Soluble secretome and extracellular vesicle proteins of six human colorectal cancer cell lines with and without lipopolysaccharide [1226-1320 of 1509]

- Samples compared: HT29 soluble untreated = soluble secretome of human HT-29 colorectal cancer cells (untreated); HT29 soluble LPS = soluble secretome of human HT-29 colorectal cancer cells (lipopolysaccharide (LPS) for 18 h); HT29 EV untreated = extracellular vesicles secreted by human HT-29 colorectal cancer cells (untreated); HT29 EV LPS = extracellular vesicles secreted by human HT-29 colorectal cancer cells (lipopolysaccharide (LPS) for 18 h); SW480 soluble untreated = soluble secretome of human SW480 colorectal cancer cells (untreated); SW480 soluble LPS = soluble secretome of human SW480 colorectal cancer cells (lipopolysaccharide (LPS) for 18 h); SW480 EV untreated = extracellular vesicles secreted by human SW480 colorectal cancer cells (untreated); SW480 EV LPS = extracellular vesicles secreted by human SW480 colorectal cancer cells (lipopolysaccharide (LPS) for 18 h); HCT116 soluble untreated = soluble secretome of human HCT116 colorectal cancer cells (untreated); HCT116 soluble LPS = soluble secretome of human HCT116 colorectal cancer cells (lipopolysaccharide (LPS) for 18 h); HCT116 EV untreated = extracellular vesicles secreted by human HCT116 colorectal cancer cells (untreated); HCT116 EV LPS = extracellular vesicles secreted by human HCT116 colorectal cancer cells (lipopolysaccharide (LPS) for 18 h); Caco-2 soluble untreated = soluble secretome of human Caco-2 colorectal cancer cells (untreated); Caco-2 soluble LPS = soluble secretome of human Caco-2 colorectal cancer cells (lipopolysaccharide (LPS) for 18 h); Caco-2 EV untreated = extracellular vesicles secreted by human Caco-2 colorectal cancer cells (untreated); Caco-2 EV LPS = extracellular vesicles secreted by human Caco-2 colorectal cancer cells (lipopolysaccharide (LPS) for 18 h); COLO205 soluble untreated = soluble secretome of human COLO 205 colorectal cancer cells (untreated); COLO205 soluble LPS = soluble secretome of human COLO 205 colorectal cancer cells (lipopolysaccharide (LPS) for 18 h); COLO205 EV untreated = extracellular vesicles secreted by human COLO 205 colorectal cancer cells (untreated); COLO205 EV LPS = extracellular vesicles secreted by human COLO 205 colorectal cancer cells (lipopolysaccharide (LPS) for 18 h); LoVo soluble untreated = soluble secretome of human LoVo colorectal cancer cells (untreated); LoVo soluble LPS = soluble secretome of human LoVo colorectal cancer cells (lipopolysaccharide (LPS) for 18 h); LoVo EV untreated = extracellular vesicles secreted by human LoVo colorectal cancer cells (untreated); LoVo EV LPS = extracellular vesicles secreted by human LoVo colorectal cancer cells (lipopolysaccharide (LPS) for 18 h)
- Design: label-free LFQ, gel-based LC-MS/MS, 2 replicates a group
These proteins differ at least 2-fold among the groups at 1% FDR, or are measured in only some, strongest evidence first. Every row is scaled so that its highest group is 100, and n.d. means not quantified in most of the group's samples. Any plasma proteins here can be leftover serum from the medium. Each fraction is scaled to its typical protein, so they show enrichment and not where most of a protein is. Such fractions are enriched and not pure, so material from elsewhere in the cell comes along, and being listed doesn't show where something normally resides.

gene,name,HT29 soluble untreated,HT29 soluble LPS,HT29 EV untreated,HT29 EV LPS,SW480 soluble untreated,SW480 soluble LPS,SW480 EV untreated,SW480 EV LPS,HCT116 soluble untreated,HCT116 soluble LPS,HCT116 EV untreated,HCT116 EV LPS,Caco-2 soluble untreated,Caco-2 soluble LPS,Caco-2 EV untreated,Caco-2 EV LPS,COLO205 soluble untreated,COLO205 soluble LPS,COLO205 EV untreated,COLO205 EV LPS,LoVo soluble untreated,LoVo soluble LPS,LoVo EV untreated,LoVo EV LPS
TAOK3,Serine/threonine-protein kinase TAO3,n.d.,n.d.,n.d.,n.d.,n.d.,n.d.,n.d.,n.d.,n.d.,n.d.,n.d.,n.d.,n.d.,n.d.,100,65,n.d.,n.d.,n.d.,n.d.,n.d.,n.d.,8,11
DSTN,Destrin,49,40,48,66,60,69,27,25,53,52,60,63,28,41,51,30,44,39,9,14,100,36,41,27
PSME3,Proteasome activator complex subunit 3,84,100,47,38,53,59,19,27,41,46,65,84,55,56,12,n.d.,64,50,18,53,41,68,19,20
SDC1,Syndecan-1,100,96,28,48,26,42,22,22,8,13,28,33,n.d.,n.d.,46,45,19,26,48,45,n.d.,n.d.,29,37
RHOG,Rho-related GTP-binding protein RhoG,n.d.,n.d.,90,100,12,n.d.,17,n.d.,11,18,73,67,n.d.,n.d.,n.d.,19,n.d.,n.d.,49,n.d.,n.d.,n.d.,51,61
PSMD7,26S proteasome non-ATPase regulatory subunit 7,16,27,42,36,37,41,100,70,41,38,65,84,55,49,68,63,30,29,66,62,31,29,40,77
TAF15,TATA-binding protein-associated factor 2N,14,13,17,27,10,11,12,10,11,15,14,12,26,19,n.d.,n.d.,22,23,68,100,10,12,11,24
ATP2C1,Calcium-transporting ATPase type 2C member 1,n.d.,n.d.,16,37,n.d.,n.d.,14,n.d.,n.d.,n.d.,30,29,n.d.,n.d.,79,100,n.d.,n.d.,30,51,n.d.,n.d.,33,52
FSTL1,Follistatin-related protein 1,n.d.,n.d.,n.d.,n.d.,n.d.,n.d.,n.d.,n.d.,73,100,n.d.,n.d.,n.d.,n.d.,n.d.,n.d.,n.d.,n.d.,n.d.,n.d.,14,13,n.d.,n.d.
PCNA,Proliferating cell nuclear antigen,71,78,48,33,91,97,59,35,93,92,76,66,43,40,18,14,46,64,17,23,100,76,51,62
S100A16,Protein S100-A16,15,17,34,32,11,8,n.d.,n.d.,14,12,27,37,20,39,33,32,34,46,100,47,11,10,12,n.d.
FLNA,Filamin-A,52,48,61,74,85,87,100,83,55,53,48,45,53,48,54,44,19,17,39,41,35,34,41,41
NUMA1,Nuclear mitotic apparatus protein 1,100,97,31,37,42,34,44,30,36,37,23,28,85,91,21,32,53,60,82,82,73,63,88,94
EPS8L3,Epidermal growth factor receptor kinase substrate 8-like protein 3,25,25,14,26,12,n.d.,n.d.,n.d.,n.d.,n.d.,n.d.,n.d.,n.d.,21,100,76,23,21,n.d.,n.d.,26,13,26,32
DYNC1LI1,Cytoplasmic dynein 1 light intermediate chain 1,n.d.,10,68,82,15,n.d.,100,82,n.d.,n.d.,73,53,n.d.,12,37,72,n.d.,n.d.,25,27,19,n.d.,38,57
KIDINS220,Kinase D-interacting substrate of 220 kDa,n.d.,n.d.,n.d.,n.d.,n.d.,n.d.,n.d.,n.d.,n.d.,n.d.,12,9,n.d.,n.d.,100,70,n.d.,n.d.,n.d.,n.d.,n.d.,n.d.,n.d.,n.d.
PRKCD,Protein kinase C delta type,n.d.,n.d.,18,20,n.d.,n.d.,32,39,n.d.,n.d.,21,28,n.d.,n.d.,100,78,n.d.,n.d.,13,n.d.,n.d.,n.d.,n.d.,n.d.
HSP90AA1/HSP90AA2P/HSP90AA4P,Heat shock protein HSP 90-alpha,20,42,44,24,99,92,79,79,98,100,62,55,33,39,35,30,44,38,24,23,52,62,35,46
PPP3CA,Protein phosphatase 3 catalytic subunit alpha,40,38,67,97,17,21,23,35,62,60,50,59,27,18,27,20,26,41,54,100,56,63,48,59
USP39,Ubiquitin carboxyl-terminal hydrolase 39,55,51,30,n.d.,92,100,n.d.,23,87,77,26,15,51,59,n.d.,n.d.,53,70,n.d.,n.d.,28,37,20,21
MDK,Midkine,31,29,17,9,48,47,n.d.,22,92,83,24,24,71,61,24,n.d.,52,50,31,25,95,100,13,12
LUM,Lumican,n.d.,n.d.,n.d.,n.d.,n.d.,n.d.,n.d.,n.d.,n.d.,n.d.,n.d.,n.d.,100,97,n.d.,n.d.,n.d.,n.d.,n.d.,n.d.,11,20,n.d.,n.d.
KHSRP,Far upstream element-binding protein 2,39,45,35,12,49,38,32,29,100,91,47,44,87,93,14,13,57,64,30,38,59,56,44,49
CADM4,Cell adhesion molecule 4,19,25,n.d.,n.d.,85,94,n.d.,25,88,100,n.d.,n.d.,37,40,n.d.,n.d.,22,23,n.d.,n.d.,53,48,18,n.d.
PGM2,Phosphopentomutase,100,68,47,14,58,56,22,36,76,76,30,13,44,34,n.d.,n.d.,67,61,18,22,79,97,44,33
IFITM1/IFITM2/IFITM3,Interferon-induced transmembrane protein 1,n.d.,n.d.,92,50,36,43,31,100,11,13,50,26,n.d.,n.d.,n.d.,n.d.,n.d.,n.d.,n.d.,n.d.,n.d.,n.d.,n.d.,n.d.
ACE2,Angiotensin-converting enzyme 2,n.d.,n.d.,n.d.,n.d.,n.d.,n.d.,n.d.,n.d.,n.d.,n.d.,n.d.,n.d.,100,91,14,12,n.d.,n.d.,n.d.,n.d.,n.d.,n.d.,n.d.,n.d.
RAD23B,UV excision repair protein RAD23 homolog B,42,39,25,32,59,46,36,32,87,75,56,57,97,100,n.d.,48,35,55,19,23,41,57,21,15
DNAJB1,DnaJ homolog subfamily B member 1,24,22,44,52,42,29,90,96,55,40,77,92,36,40,52,41,37,30,86,100,22,19,45,61
NOTCH2/NOTCH2NLA,Neurogenic locus notch homolog protein 2,24,23,25,30,29,29,45,71,n.d.,11,27,45,32,23,32,n.d.,28,50,66,100,40,35,40,50
SPINK1,Serine protease inhibitor Kazal-type 1,31,24,9,14,n.d.,n.d.,n.d.,n.d.,n.d.,n.d.,n.d.,n.d.,100,79,27,26,n.d.,n.d.,n.d.,n.d.,68,89,24,29
HIP1R,Huntingtin-interacting protein 1-related protein,28,21,43,51,n.d.,n.d.,n.d.,n.d.,30,30,53,59,26,18,40,63,14,22,53,100,20,20,47,36
TJP1,Tight junction protein 1,31,13,25,23,23,21,100,52,10,11,12,18,23,44,80,51,19,21,14,26,23,25,19,25
COX6B1,Cytochrome c oxidase subunit 6B1,17,18,n.d.,n.d.,16,15,n.d.,n.d.,26,11,n.d.,n.d.,100,50,n.d.,n.d.,73,44,n.d.,n.d.,61,55,n.d.,n.d.
PRKCI,Protein kinase C iota type,27,25,54,34,n.d.,n.d.,61,37,9,n.d.,n.d.,n.d.,38,31,100,49,n.d.,n.d.,46,47,n.d.,n.d.,n.d.,n.d.
LYPLA1,Acyl-protein thioesterase 1,56,56,58,60,36,38,19,23,27,17,n.d.,29,32,27,22,18,60,60,n.d.,n.d.,100,52,55,72
GLUL,Glutamine synthetase,91,66,22,43,100,91,42,35,13,14,n.d.,n.d.,74,72,33,27,76,55,38,30,84,81,14,35
TFRC/TFR2,Transferrin receptor protein 1,100,76,70,48,41,42,56,54,37,38,26,23,82,63,95,75,39,33,42,53,25,25,32,39
PSPC1,Paraspeckle component 1,70,73,34,n.d.,66,49,28,19,68,58,28,23,65,100,n.d.,n.d.,72,61,27,20,45,48,n.d.,n.d.
TNFRSF1A,Tumor necrosis factor receptor superfamily member 1A,42,30,n.d.,n.d.,25,31,n.d.,n.d.,n.d.,22,n.d.,n.d.,18,n.d.,n.d.,n.d.,84,100,n.d.,n.d.,12,14,n.d.,n.d.
FAM98B,Protein FAM98B,30,n.d.,n.d.,74,31,30,64,80,27,17,71,41,38,34,n.d.,88,27,38,88,100,39,28,90,n.d.
CNDP2,Cytosolic non-specific dipeptidase,94,75,43,47,38,38,31,35,78,68,18,19,25,23,33,14,88,96,38,41,100,73,51,19
PTGR1,Prostaglandin reductase 1,75,72,47,31,11,18,12,n.d.,59,63,33,27,100,82,45,35,72,44,26,16,n.d.,n.d.,n.d.,n.d.
TNFRSF18,Tumor necrosis factor receptor superfamily member 18,n.d.,n.d.,n.d.,n.d.,n.d.,n.d.,11,n.d.,n.d.,n.d.,80,100,n.d.,n.d.,n.d.,n.d.,n.d.,n.d.,n.d.,n.d.,n.d.,n.d.,n.d.,n.d.
BZW1,eIF5-mimic protein 2,n.d.,28,44,n.d.,36,27,49,62,30,26,35,44,23,45,100,60,11,11,13,n.d.,21,23,19,34
EIF3J,Eukaryotic translation initiation factor 3 subunit J,32,78,15,16,23,33,n.d.,n.d.,18,16,n.d.,n.d.,12,12,n.d.,n.d.,72,100,14,13,52,55,11,21
EPRS1,Bifunctional glutamate/proline--tRNA ligase,33,35,33,47,26,25,46,37,42,39,64,59,31,31,55,61,35,31,85,83,35,36,95,100
PTPRU,Receptor-type tyrosine-protein phosphatase U,n.d.,n.d.,n.d.,n.d.,100,86,n.d.,52,70,90,n.d.,n.d.,14,18,n.d.,n.d.,n.d.,n.d.,n.d.,n.d.,22,24,n.d.,n.d.
PRNP,Major prion protein,28,27,11,12,36,33,n.d.,38,33,37,n.d.,n.d.,26,21,n.d.,n.d.,100,82,34,36,38,40,13,9
EPHB3/EPHA6,Ephrin type-B receptor 3,85,94,69,100,31,35,45,47,n.d.,15,n.d.,19,n.d.,n.d.,n.d.,n.d.,36,41,43,38,54,59,55,n.d.
AMIGO2,Amphoterin-induced protein 2,35,54,27,n.d.,n.d.,n.d.,n.d.,n.d.,n.d.,n.d.,n.d.,n.d.,n.d.,n.d.,n.d.,n.d.,93,100,12,9,n.d.,n.d.,n.d.,n.d.
GSTK1,Glutathione S-transferase kappa 1,94,83,61,48,36,26,n.d.,n.d.,12,13,n.d.,20,32,23,n.d.,n.d.,21,34,26,n.d.,90,100,22,19
SEPTIN7/SEPTIN14,Septin-7,39,34,81,90,30,33,92,81,38,40,67,71,27,34,25,22,25,34,71,100,31,35,34,54
CUL1,Cullin-1,43,36,46,14,50,50,100,82,48,45,31,31,20,17,n.d.,25,32,24,39,35,58,53,42,40
COPS2,COP9 signalosome complex subunit 2,17,35,21,18,45,51,46,38,100,74,24,42,41,30,n.d.,n.d.,58,73,14,13,61,73,25,37
ABR,Active breakpoint cluster region-related protein,12,15,32,39,n.d.,n.d.,42,34,n.d.,n.d.,17,17,n.d.,n.d.,100,72,16,16,31,40,n.d.,n.d.,24,26
ARHGEF16,Rho guanine nucleotide exchange factor 16,n.d.,n.d.,65,75,n.d.,n.d.,60,65,13,24,39,43,n.d.,n.d.,65,50,36,29,71,100,n.d.,n.d.,n.d.,n.d.
PPP2R2A/PPP2R2C/PPP2R2B,Serine/threonine-protein phosphatase 2A 55 kDa regulatory subunit B alpha isoform,11,12,20,n.d.,29,32,38,32,32,29,37,40,21,20,24,n.d.,24,27,45,45,39,44,100,88
HNRNPA3,Heterogeneous nuclear ribonucleoprotein A3,58,60,31,23,50,47,38,20,83,87,35,69,63,66,10,14,100,80,61,31,40,40,9,13
TWSG1,Twisted gastrulation protein homolog 1,36,42,n.d.,n.d.,29,39,n.d.,n.d.,56,75,n.d.,10,47,35,n.d.,n.d.,87,100,n.d.,n.d.,41,48,n.d.,n.d.
DCTN1,Dynactin subunit 1,12,15,30,28,32,23,65,41,90,78,100,98,34,31,53,82,17,n.d.,33,16,20,25,50,67
RELA,Transcription factor p65,26,39,43,88,n.d.,n.d.,41,38,n.d.,9,74,48,n.d.,n.d.,100,73,n.d.,n.d.,59,60,n.d.,n.d.,n.d.,n.d.
CNN2,Calponin-2,30,32,43,36,50,27,33,43,14,12,n.d.,n.d.,85,90,100,n.d.,25,27,36,59,36,35,58,40
MTPN,Myotrophin,33,47,22,19,43,33,n.d.,n.d.,46,46,n.d.,17,44,34,n.d.,n.d.,21,24,n.d.,n.d.,100,55,13,9
TMPO,"Lamina-associated polypeptide 2, isoform alpha",49,37,9,n.d.,17,18,n.d.,n.d.,39,49,n.d.,15,61,92,n.d.,n.d.,99,100,47,15,75,70,22,29
TBCD,Tubulin-specific chaperone D,n.d.,10,27,59,17,n.d.,63,64,30,18,100,70,n.d.,n.d.,n.d.,20,n.d.,n.d.,56,64,n.d.,n.d.,42,47
PSMC3,26S proteasome regulatory subunit 6A,41,29,21,29,67,51,100,59,24,29,44,50,66,43,64,75,12,23,44,27,13,22,37,48
LAMP2,Lysosome-associated membrane glycoprotein 2,n.d.,n.d.,n.d.,n.d.,n.d.,n.d.,n.d.,n.d.,n.d.,n.d.,n.d.,n.d.,10,n.d.,100,68,n.d.,n.d.,18,21,n.d.,n.d.,n.d.,n.d.
EEF1A1/EEF1A1P5,Elongation factor 1-alpha 1,40,41,54,64,57,63,91,79,49,54,96,100,67,60,56,52,31,41,45,48,16,21,32,49
PALD1,Paladin,n.d.,n.d.,n.d.,n.d.,15,14,100,50,n.d.,n.d.,18,16,n.d.,n.d.,n.d.,n.d.,n.d.,n.d.,30,21,n.d.,n.d.,n.d.,n.d.
HSPBP1,Hsp70-binding protein 1,59,35,22,16,31,32,23,22,60,37,25,25,43,31,n.d.,24,100,40,19,34,43,60,n.d.,21
OXR1,Oxidation resistance protein 1,n.d.,n.d.,25,n.d.,100,64,72,57,n.d.,n.d.,n.d.,n.d.,n.d.,n.d.,n.d.,n.d.,n.d.,12,n.d.,n.d.,n.d.,n.d.,n.d.,n.d.
OLFM1,Noelin,n.d.,n.d.,n.d.,n.d.,100,74,n.d.,55,n.d.,n.d.,n.d.,n.d.,n.d.,n.d.,n.d.,n.d.,n.d.,n.d.,n.d.,n.d.,26,26,12,n.d.
DHX9,ATP-dependent RNA helicase A,39,39,47,56,40,39,76,59,45,42,87,82,26,29,71,100,37,31,60,58,37,41,94,96
APOD,Apolipoprotein D,n.d.,n.d.,n.d.,n.d.,n.d.,n.d.,n.d.,n.d.,n.d.,n.d.,n.d.,n.d.,100,78,14,14,n.d.,n.d.,n.d.,n.d.,n.d.,n.d.,n.d.,n.d.
MVD,Diphosphomevalonate decarboxylase,34,33,21,22,34,n.d.,33,n.d.,100,98,77,75,77,48,71,22,25,28,23,25,28,15,n.d.,40
COPB2,Coatomer subunit beta',37,41,56,68,31,28,53,48,35,32,66,57,59,58,93,100,33,27,67,58,33,33,63,81
UBE2M,NEDD8-conjugating enzyme Ubc12,77,63,76,69,69,72,16,44,79,86,50,68,30,25,20,29,75,82,19,29,100,57,39,33
CS,"Citrate synthase, mitochondrial",29,34,35,57,68,64,96,57,29,20,58,29,25,30,34,53,45,59,35,25,71,60,100,81
PARP1,Poly [ADP-ribose] polymerase 1,12,18,17,21,19,20,50,38,45,43,39,45,31,31,19,38,20,16,30,40,33,35,86,100
HGD,"Homogentisate 1,2-dioxygenase",24,16,n.d.,n.d.,n.d.,n.d.,n.d.,n.d.,n.d.,n.d.,n.d.,n.d.,100,80,52,n.d.,n.d.,n.d.,n.d.,n.d.,n.d.,n.d.,n.d.,n.d.
NPLOC4,Nuclear protein localization protein 4 homolog,24,22,28,31,28,32,n.d.,32,100,76,66,78,12,12,n.d.,n.d.,27,25,28,64,15,16,37,n.d.
COASY,Bifunctional coenzyme A synthase,n.d.,23,57,71,18,20,63,49,n.d.,n.d.,n.d.,n.d.,n.d.,n.d.,59,34,14,27,78,100,n.d.,n.d.,n.d.,25
EHD2,EH domain-containing protein 2,n.d.,n.d.,60,100,n.d.,n.d.,n.d.,n.d.,n.d.,n.d.,17,15,n.d.,n.d.,n.d.,n.d.,n.d.,n.d.,27,34,n.d.,n.d.,n.d.,n.d.
SUPT6H,Transcription elongation factor SPT6,47,73,n.d.,10,30,29,36,13,76,59,n.d.,n.d.,58,100,n.d.,n.d.,55,31,18,n.d.,46,67,68,51
UBR4,E3 ubiquitin-protein ligase UBR4,35,29,35,59,31,26,90,35,30,33,84,90,12,23,22,39,18,11,79,48,15,40,82,100
PDGFB,Platelet-derived growth factor subunit B,n.d.,26,21,n.d.,100,88,n.d.,n.d.,10,16,n.d.,n.d.,n.d.,n.d.,n.d.,n.d.,n.d.,n.d.,n.d.,n.d.,23,20,n.d.,n.d.
ATP6V1H,V-type proton ATPase subunit H,n.d.,n.d.,41,n.d.,28,29,54,36,18,15,30,23,30,23,100,68,n.d.,13,29,23,n.d.,n.d.,33,24
STRAP,Serine-threonine kinase receptor-associated protein,34,31,29,33,38,37,38,41,42,39,36,47,35,27,17,18,41,35,50,44,60,60,91,100
CHLSN,Protein cholesin,46,36,18,n.d.,65,76,n.d.,n.d.,12,14,n.d.,n.d.,33,36,n.d.,n.d.,100,88,66,n.d.,46,48,n.d.,52
EPHA1,Ephrin type-A receptor 1,n.d.,n.d.,26,51,n.d.,n.d.,n.d.,20,n.d.,n.d.,n.d.,11,45,52,33,31,26,28,100,75,53,53,65,89
ABHD14B,Putative protein-lysine deacylase ABHD14B,88,72,13,29,93,90,n.d.,18,100,75,n.d.,36,39,25,n.d.,n.d.,54,64,n.d.,n.d.,88,73,n.d.,n.d.
PHLDA2,Pleckstrin homology-like domain family A member 2,14,n.d.,79,100,n.d.,n.d.,n.d.,n.d.,n.d.,n.d.,n.d.,n.d.,n.d.,n.d.,n.d.,n.d.,n.d.,n.d.,12,n.d.,n.d.,n.d.,n.d.,n.d.
VCL,Vinculin,38,34,31,31,30,32,26,24,70,57,34,35,40,40,39,30,24,25,21,20,92,100,62,47
BAZ1B,Tyrosine-protein kinase BAZ1B,n.d.,n.d.,n.d.,n.d.,n.d.,n.d.,100,n.d.,n.d.,n.d.,n.d.,11,n.d.,n.d.,n.d.,n.d.,n.d.,n.d.,n.d.,n.d.,n.d.,n.d.,n.d.,n.d.